# Proteomes of day-12 human induced neurons lacking autophagy or ER-phagy receptors, with and without Torin [1-239 of 479]

Neurons derived from H9 human embryonic stem cells by NGN2 induction were studied at day 12 as three lines. These were wild type, an ATG12 knockout that cannot form autophagosomes, and a quintuple knockout lacking the ER-phagy receptors FAM134A, FAM134B, FAM134C, TEX264 and CCPG1. Each line was left untreated or exposed to Torin, an mTOR kinase inhibitor that switches on autophagy.

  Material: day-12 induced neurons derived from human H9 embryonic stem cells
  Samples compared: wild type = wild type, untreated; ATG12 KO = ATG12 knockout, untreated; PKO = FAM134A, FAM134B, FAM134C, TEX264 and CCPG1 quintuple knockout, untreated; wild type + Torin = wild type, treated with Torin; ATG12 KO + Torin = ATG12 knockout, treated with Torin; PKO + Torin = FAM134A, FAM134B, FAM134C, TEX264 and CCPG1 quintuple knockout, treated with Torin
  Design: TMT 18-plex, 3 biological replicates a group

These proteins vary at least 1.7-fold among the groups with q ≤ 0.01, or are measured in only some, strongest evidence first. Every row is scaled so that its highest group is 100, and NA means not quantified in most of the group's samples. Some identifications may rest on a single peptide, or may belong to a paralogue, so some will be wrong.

gene name	description	wild type	ATG12 KO	PKO	wild type + Torin	ATG12 KO + Torin	PKO + Torin
RETREG2	Reticulophagy regulator 2	69	95	9	65	100	4
TEX264	Testis-expressed protein 264	42	88	11	49	100	7
CRYZ	Quinone oxidoreductase	80	100	15	84	94	11
CALCOCO1	Calcium-binding and coiled-coil domain-containing protein 1	20	96	19	25	100	19
GABARAPL2	Gamma-aminobutyric acid receptor-associated protein-like 2	33	100	32	23	96	19
PRKAR1A	cAMP-dependent protein kinase type I-alpha regulatory subunit	21	100	26	21	90	21
NLRP2	NACHT, LRR and PYD domains-containing protein 2	71	100	24	72	98	18
RETREG3	Reticulophagy regulator 3	69	97	18	57	100	14
BCKDHB	2-oxoisovalerate dehydrogenase subunit beta, mitochondrial	13	100	82	16	23	58
RPL12	Large ribosomal subunit protein uL11	20	90	100	18	23	65
CEP131	Centrosomal protein of 131 kDa	31	97	34	30	100	28
SRSF3	Serine/arginine-rich splicing factor 3	17	100	34	15	15	25
TINAGL1	Tubulointerstitial nephritis antigen-like	6	57	100	21	55	49
RPS27A	Ubiquitin-ribosomal protein eS31 fusion protein	16	100	49	20	15	38
LAMA1	Laminin subunit alpha-1	9	86	100	29	73	54
REEP3	Receptor expression-enhancing protein 3	69	100	32	47	87	29
REEP4	Receptor expression-enhancing protein 4	55	96	32	55	100	34
NUDT4	Diphosphoinositol polyphosphate phosphohydrolase 2	26	100	64	25	25	51
MRTO4	mRNA turnover protein 4 homolog	23	100	86	26	34	62
FABP5	Fatty acid-binding protein 5	23	100	37	20	20	25
TAX1BP1	Tax1-binding protein 1	41	100	40	41	98	37
COL4A2	Collagen alpha-2(IV) chain	14	100	97	26	50	55
COL1A2	Collagen alpha-2(I) chain	35	27	77	47	33	100
PCM1	Pericentriolar material 1 protein	42	100	45	42	98	39
ATG16L1	Autophagy-related protein 16-1	100	30	86	86	43	79
CALCOCO2	Calcium-binding and coiled-coil domain-containing protein 2	46	100	47	40	98	41
ACAP3	Arf-GAP with coiled-coil, ANK repeat and PH domain-containing protein 3	23	100	77	25	31	56
HSPA2	Heat shock-related 70 kDa protein 2	34	76	72	47	100	96
AKAP11	A-kinase anchor protein 11	37	100	37	37	98	36
SNRPD3	Small nuclear ribonucleoprotein Sm D3	27	100	63	29	28	49
PCDHGB7	Protocadherin gamma-B7	32	100	55	39	93	61
RB1CC1	RB1-inducible coiled-coil protein 1	100	40	78	92	45	77
MTAP	S-methyl-5'-thioadenosine phosphorylase	40	100	78	35	39	73
GNPAT	Dihydroxyacetone phosphate acyltransferase	26	100	56	29	54	59
GNB1	Guanine nucleotide-binding protein G(I)/G(S)/G(T) subunit beta-1	24	100	81	28	39	71
ANKRD46	Ankyrin repeat domain-containing protein 46	22	100	52	22	27	31
TBC1D25	TBC1 domain family member 25	56	100	50	43	96	39
LAMB1	Laminin subunit beta-1	15	68	100	30	64	65
GLUL	Glutamine synthetase	44	100	73	34	58	47
INCENP	Inner centromere protein	33	99	91	37	58	100
PRKACB	cAMP-dependent protein kinase catalytic subunit beta	46	100	45	41	96	39
PPP3R1	Calcineurin subunit B type 1	73	19	47	100	49	25
TMX1	Thioredoxin-related transmembrane protein 1	31	100	80	34	50	66
TMF1	TATA element modulatory factor	55	100	56	43	93	45
LAMC1	Laminin subunit gamma-1	16	68	100	30	50	53
SLC35B2	Adenosine 3'-phospho 5'-phosphosulfate transporter 1	36	72	43	45	100	50
SCG2	Secretogranin-2	100	43	63	73	37	44
PRKACA	cAMP-dependent protein kinase catalytic subunit alpha	48	100	45	40	96	38
ECH1	Delta(3,5)-Delta(2,4)-dienoyl-CoA isomerase, mitochondrial	38	100	87	41	43	77
C6orf47	Uncharacterized protein C6orf47	45	93	63	41	100	64
RHOA	Transforming protein RhoA	39	89	100	22	34	56
ZDHHC13	Palmitoyltransferase ZDHHC13	45	87	52	53	100	55
JMY	Junction-mediating and -regulatory protein	55	100	45	48	94	43
PTMA	Prothymosin alpha	89	33	52	100	62	46
REEP2	Receptor expression-enhancing protein 2	73	97	42	65	100	41
FLNC	Filamin-C	39	49	42	58	100	72
PCBP3	Poly(rC)-binding protein 3	35	89	100	35	33	62
HINT1	Adenosine 5'-monophosphoramidase HINT1	38	96	100	37	41	81
IRGQ	Immunity-related GTPase family Q protein	70	97	60	57	100	46
CDK4	Cyclin-dependent kinase 4	44	100	65	39	42	46
PEA15	Astrocytic phosphoprotein PEA-15	100	48	40	100	47	33
RPS12	Small ribosomal subunit protein eS12	44	100	96	35	40	71
DBI	Acyl-CoA-binding protein	99	44	44	100	44	30
CHCHD2P9	Putative coiled-coil-helix-coiled-coil-helix domain-containing protein CHCHD2P9, mitochondrial	26	100	91	29	30	57
BPNT2	Golgi-resident adenosine 3',5'-bisphosphate 3'-phosphatase	46	100	55	49	99	51
GNB2	Guanine nucleotide-binding protein G(I)/G(S)/G(T) subunit beta-2	33	100	74	38	38	60
QSOX2	Sulfhydryl oxidase 2	34	54	33	53	100	48
TCEAL1	Transcription elongation factor A protein-like 1	84	40	45	100	59	47
HS2ST1	Heparan sulfate 2-O-sulfotransferase 1	30	72	37	40	100	39
NID1	Nidogen-1	26	68	100	39	53	62
CCDC82	Coiled-coil domain-containing protein 82	24	77	100	35	61	55
RPL10	Large ribosomal subunit protein uL16	34	100	88	33	48	70
SCFD2	Sec1 family domain-containing protein 2	44	100	84	40	60	80
ATG4A	Cysteine protease ATG4A	44	91	43	40	100	44
GLRX2	Glutaredoxin-2, mitochondrial	34	100	88	29	46	54
LIN28A	Protein lin-28 homolog A	40	58	64	68	76	100
HMGCS1	Hydroxymethylglutaryl-CoA synthase, cytoplasmic	96	100	79	49	63	42
TUBA1A	Tubulin alpha-1A chain	36	100	64	36	38	51
PTMS	Parathymosin	88	35	47	100	62	48
TMEM120B	Transmembrane protein 120B	39	100	86	40	52	84
PTRH2	Peptidyl-tRNA hydrolase 2, mitochondrial	36	100	73	44	54	68
COX5B	Cytochrome c oxidase subunit 5B, mitochondrial	78	28	38	100	47	32
RAB3A	Ras-related protein Rab-3A	48	100	69	37	49	48
JPT1	Jupiter microtubule associated homolog 1	100	49	47	93	41	30
EIF2B3	Translation initiation factor eIF2B subunit gamma	50	100	82	37	42	57
TMEM97	Sigma intracellular receptor 2	35	50	41	55	100	72
KIF20A	Kinesin-like protein KIF20A	45	75	79	60	86	100
PPP1CA	Serine/threonine-protein phosphatase PP1-alpha catalytic subunit	58	100	70	40	55	51
CAAP1	Caspase activity and apoptosis inhibitor 1	36	100	60	38	38	50
UST	Uronyl 2-sulfotransferase	29	61	28	45	100	40
GLG1	Golgi apparatus protein 1	44	100	64	45	81	64
PRAF2	PRA1 family protein 2	51	67	100	48	81	98
IFT27	Intraflagellar transport protein 27 homolog	39	100	91	42	53	84
ODC1	Ornithine decarboxylase	64	81	100	49	47	61
ACAA1	3-ketoacyl-CoA thiolase, peroxisomal	56	96	66	53	100	66
ATG5	Autophagy protein 5	100	51	88	90	49	80
SLC12A7	Solute carrier family 12 member 7	44	97	75	58	100	86
HID1	Protein HID1	77	100	68	62	87	50
RHOC	Rho-related GTP-binding protein RhoC	44	71	100	26	26	57
SYAP1	Synapse-associated protein 1	76	91	62	64	100	48
PRKCG	Protein kinase C gamma type	35	100	77	40	46	66
FN1	Fibronectin	25	86	100	32	76	58
CAT	Catalase	34	88	96	53	100	83
GCA	Grancalcin	50	100	46	49	47	50
YIPF1	Protein YIPF1	37	56	40	56	100	56
MTPN	Myotrophin	97	38	60	100	56	47
PPP1CB	Serine/threonine-protein phosphatase PP1-beta catalytic subunit	42	100	75	46	38	65
MYCBP	c-Myc-binding protein	89	34	56	100	61	40
PCBP4	Poly(rC)-binding protein 4	52	92	100	52	47	82
CTNNBIP1	Beta-catenin-interacting protein 1	100	54	48	97	50	37
ABCD2	ATP-binding cassette sub-family D member 2	48	95	66	52	100	69
OCIAD2	OCIA domain-containing protein 2	40	100	79	52	72	92
SEC61A1	Protein transport protein Sec61 subunit alpha isoform 1	39	47	42	62	100	64
RAB2B	Ras-related protein Rab-2B	100	63	99	86	53	93
RAB2A	Ras-related protein Rab-2A	97	54	93	98	61	100
TMED1	Transmembrane emp24 domain-containing protein 1	36	55	43	75	100	77
ENDOD1	Endonuclease domain-containing 1 protein	52	89	71	54	100	73
UNC45B	Protein unc-45 homolog B	46	69	65	67	100	94
RPL30	Large ribosomal subunit protein eL30	62	100	75	45	49	55
NCS1	Neuronal calcium sensor 1	69	40	55	100	68	46
UBE2R2	Ubiquitin-conjugating enzyme E2 R2	45	100	84	40	42	69
ABCD3	ATP-binding cassette sub-family D member 3	48	84	54	54	100	57
SCD	Stearoyl-CoA desaturase	97	100	86	52	87	43
SEC61B	Protein transport protein Sec61 subunit beta	38	100	88	43	45	68
SFRP1	Secreted frizzled-related protein 1	63	85	100	43	45	61
POLR2J	DNA-directed RNA polymerase II subunit RPB11-a	42	61	100	30	38	78
EPHA2	Ephrin type-A receptor 2	49	85	70	57	100	81
U2AF1	Splicing factor U2AF 35 kDa subunit	47	91	100	49	48	76
PSMA6	Proteasome subunit alpha type-6	51	100	90	53	51	75
SOD1	Superoxide dismutase [Cu-Zn]	64	100	85	35	42	61
NOL3	Nucleolar protein 3	97	45	63	95	100	61
HSPG2	Basement membrane-specific heparan sulfate proteoglycan core protein	29	70	100	37	57	62
HMGB1	High mobility group protein B1	74	47	71	100	54	70
RACK1	Small ribosomal subunit protein RACK1	48	100	84	45	44	50
DNAJC5	DnaJ homolog subfamily C member 5	38	55	43	76	100	83
LIG4	DNA ligase 4	69	50	66	100	41	47
HSD17B4	Peroxisomal multifunctional enzyme type 2	51	100	57	54	89	60
GNB4	Guanine nucleotide-binding protein subunit beta-4	40	100	72	49	45	71
TM9SF4	Transmembrane 9 superfamily member 4	52	100	56	51	100	54
RNF2	E3 ubiquitin-protein ligase RING2	100	62	88	24	31	37
MT-ND1	NADH-ubiquinone oxidoreductase chain 1	37	52	40	76	100	64
HMGCR	3-hydroxy-3-methylglutaryl-coenzyme A reductase	90	100	87	51	71	49
SLC12A4	Solute carrier family 12 member 4	48	78	63	60	100	71
GOLPH3	Golgi phosphoprotein 3	58	97	61	58	100	54
RPN2	Dolichyl-diphosphooligosaccharide--protein glycosyltransferase subunit 2	44	77	43	76	100	76
SLC25A3	Solute carrier family 25 member 3	45	53	48	70	100	68
NID2	Nidogen-2	29	64	100	37	58	61
H3C1	Histone H3.1	52	48	84	76	76	100
STK26	Serine/threonine-protein kinase 26	43	92	100	46	61	89
ENSA	Alpha-endosulfine	100	54	61	95	54	41
ANXA2	Annexin A2	56	100	64	50	84	65
HLA-A	HLA class I histocompatibility antigen, A alpha chain	45	100	88	54	67	78
TNC	Tenascin	48	100	68	53	85	70
CSPG4	Chondroitin sulfate proteoglycan 4	51	74	90	56	84	100
UBE2S	Ubiquitin-conjugating enzyme E2 S	44	88	100	42	51	76
HLA-C	HLA class I histocompatibility antigen, C alpha chain	46	100	84	52	75	75
RNASEH2C	Ribonuclease H2 subunit C	45	83	100	53	53	82
OPA1	Dynamin-like GTPase OPA1, mitochondrial	42	100	69	42	50	66
RPS3	Small ribosomal subunit protein uS3	62	100	65	57	57	57
EIF1	Eukaryotic translation initiation factor 1	100	75	82	62	50	62
CDKN2AIPNL	CDKN2AIP N-terminal-like protein	90	36	100	95	74	70
TMEM245	Transmembrane protein 245	45	60	52	56	100	66
C12orf57	Protein C10	98	35	91	100	72	64
JPT2	Jupiter microtubule associated homolog 2	94	42	58	100	54	44
HEXIM1	Protein HEXIM1	100	50	76	100	73	63
CUTA	Protein CutA	71	47	61	100	78	77
WFIKKN1	WAP, Kazal, immunoglobulin, Kunitz and NTR domain-containing protein 1	48	100	78	51	84	88
CPOX	Oxygen-dependent coproporphyrinogen-III oxidase, mitochondrial	43	100	88	53	56	71
TMEM109	Voltage-gated monoatomic cation channel TMEM109	50	62	70	65	100	96
GALNT7	N-acetylgalactosaminyltransferase 7	48	100	71	56	81	79
PRUNE2	Protein prune homolog 2	93	100	64	67	90	51
KRTCAP2	Dolichyl-diphosphooligosaccharide--protein glycosyltransferase subunit KCP2	46	57	58	78	100	83
NXT1	NTF2-related export protein 1	47	100	73	45	48	61
NRM	Nurim	43	55	57	58	100	76
PON2	Serum paraoxonase/arylesterase 2	49	90	77	67	100	91
VAPB	Vesicle-associated membrane protein-associated protein B/C	65	93	100	44	58	85
SUCLA2	Succinate--CoA ligase [ADP-forming] subunit beta, mitochondrial	51	100	61	49	58	58
COL1A1	Collagen alpha-1(I) chain	53	60	90	61	52	100
AMT	Aminomethyltransferase, mitochondrial	53	87	86	68	70	100
WBP2	WW domain-binding protein 2	100	72	81	47	40	57
CLTB	Clathrin light chain B	97	67	65	100	65	45
LDHA	L-lactate dehydrogenase A chain	92	100	60	89	95	57
ZDHHC17	Palmitoyltransferase ZDHHC17	57	94	55	57	100	56
GLA	Alpha-galactosidase A	51	100	86	54	59	75
HYPK	Huntingtin-interacting protein K	100	57	70	86	66	53
SPC25	Kinetochore protein Spc25	47	87	95	67	63	100
SET	Protein SET	93	51	76	100	57	74
DDOST	Dolichyl-diphosphooligosaccharide--protein glycosyltransferase 48 kDa subunit	45	100	66	64	89	91
GPC4	Glypican-4	47	82	53	75	100	78
PTGS1	Prostaglandin G/H synthase 1	44	78	74	58	100	95
KIF11	Kinesin-like protein KIF11	51	73	85	67	87	100
MAPKAP1	Target of rapamycin complex 2 subunit MAPKAP1	41	78	100	48	42	87
MELTF	Melanotransferrin	53	98	74	58	100	83
MINPP1	Multiple inositol polyphosphate phosphatase 1	54	100	72	57	70	82
KIAA1143	Uncharacterized protein KIAA1143	97	49	78	100	66	73
DPYS	Dihydropyrimidinase	46	88	98	71	93	100
RHOB	Rho-related GTP-binding protein RhoB	49	100	69	53	53	66
FBLN1	Fibulin-1	54	84	100	47	73	63
ATG9A	Autophagy-related protein 9A	57	92	57	62	100	51
PGK2	Phosphoglycerate kinase 2	49	93	100	52	51	94
INSM1	Insulinoma-associated protein 1	64	43	69	100	48	50
TMX4	Thioredoxin-related transmembrane protein 4	51	61	49	78	100	76
HACL1	2-hydroxyacyl-CoA lyase 1	54	91	62	56	100	70
VGF	Neurosecretory protein VGF	100	67	79	89	56	65
PUS7L	Pseudouridylate synthase PUS7L	100	73	57	87	72	48
ATP2A1	Sarcoplasmic/endoplasmic reticulum calcium ATPase 1	53	100	79	58	92	90
MCRIP1	Mapk-regulated corepressor-interacting protein 1	100	54	66	63	42	41
TPX2	Targeting protein for Xklp2	51	77	83	58	94	100
DPYD	Dihydropyrimidine dehydrogenase [NADP(+)]	45	93	91	65	100	93
ATOX1	Copper transport protein ATOX1	79	44	47	100	58	44
ANXA4	Annexin A4	48	100	74	52	77	84
ALG11	GDP-Man:Man(3)GlcNAc(2)-PP-Dol alpha-1,2-mannosyltransferase	46	65	46	75	100	74
CRABP1	Cellular retinoic acid-binding protein 1	94	52	72	100	61	82
ISL1	Insulin gene enhancer protein ISL-1	100	51	71	82	48	63
AKT1S1	Proline-rich AKT1 substrate 1	45	91	100	40	47	75
PEX14	Peroxisomal membrane protein PEX14	57	86	61	63	100	72
THBS3	Thrombospondin-3	65	100	79	54	74	72
UBL5	Ubiquitin-like protein 5	79	100	82	40	43	52
TMEM106B	Transmembrane protein 106B	51	100	78	62	67	79
ABHD6	Monoacylglycerol lipase ABHD6	53	100	76	61	73	79
IRS2	Insulin receptor substrate 2	54	65	56	85	100	97
CLIC4	Chloride intracellular channel protein 4	53	100	83	52	48	70
RDX	Radixin	54	100	70	57	56	62
RPS16	Small ribosomal subunit protein uS9	51	100	65	64	67	62
SULF2	Extracellular sulfatase Sulf-2	56	80	73	64	92	100
IKBIP	Inhibitor of nuclear factor kappa-B kinase-interacting protein	56	76	81	67	96	100
GALNT17	Polypeptide N-acetylgalactosaminyltransferase 17	62	86	71	52	100	57
PFDN1	Prefoldin subunit 1	100	49	76	80	75	66
ERLIN1	Erlin-1	57	75	76	65	89	100
SUMO3	Small ubiquitin-related modifier 3	100	55	72	98	54	51
AGRN	Agrin	52	94	100	59	73	98
LOXL2	Lysyl oxidase homolog 2	48	98	100	49	59	73
NUCKS1	Nuclear ubiquitous casein and cyclin-dependent kinase substrate 1	99	48	67	100	59	61
ATP5F1C	ATP synthase F(1) complex subunit gamma, mitochondrial	51	100	85	59	62	76
PABIR2	PABIR family member 2	55	50	67	100	75	98
SLC41A3	Solute carrier family 41 member 3	47	69	56	70	100	79
BSDC1	BSD domain-containing protein 1	91	90	69	67	100	46
GHITM	Growth hormone-inducible transmembrane protein	48	64	59	71	100	75
CTSB	Cathepsin B	48	94	100	47	58	85

Autophagy cargo receptors such as CALCOCO1, CALCOCO2 and TAX1BP1, and the ATG8-family protein GABARAPL2, stay elevated in ATG12-deficient neurons whether or not Torin is added, and ATG16L1 is reduced in those cells. FAM134A (RETREG2), FAM134C (RETREG3) and TEX264 are lowest in the quintuple knockout, matching its genotype. Torin broadly dampens growth signalling, so some shifts in ribosomal and splicing proteins between cultures may reflect mTOR inhibition or culture variation rather than autophagy itself.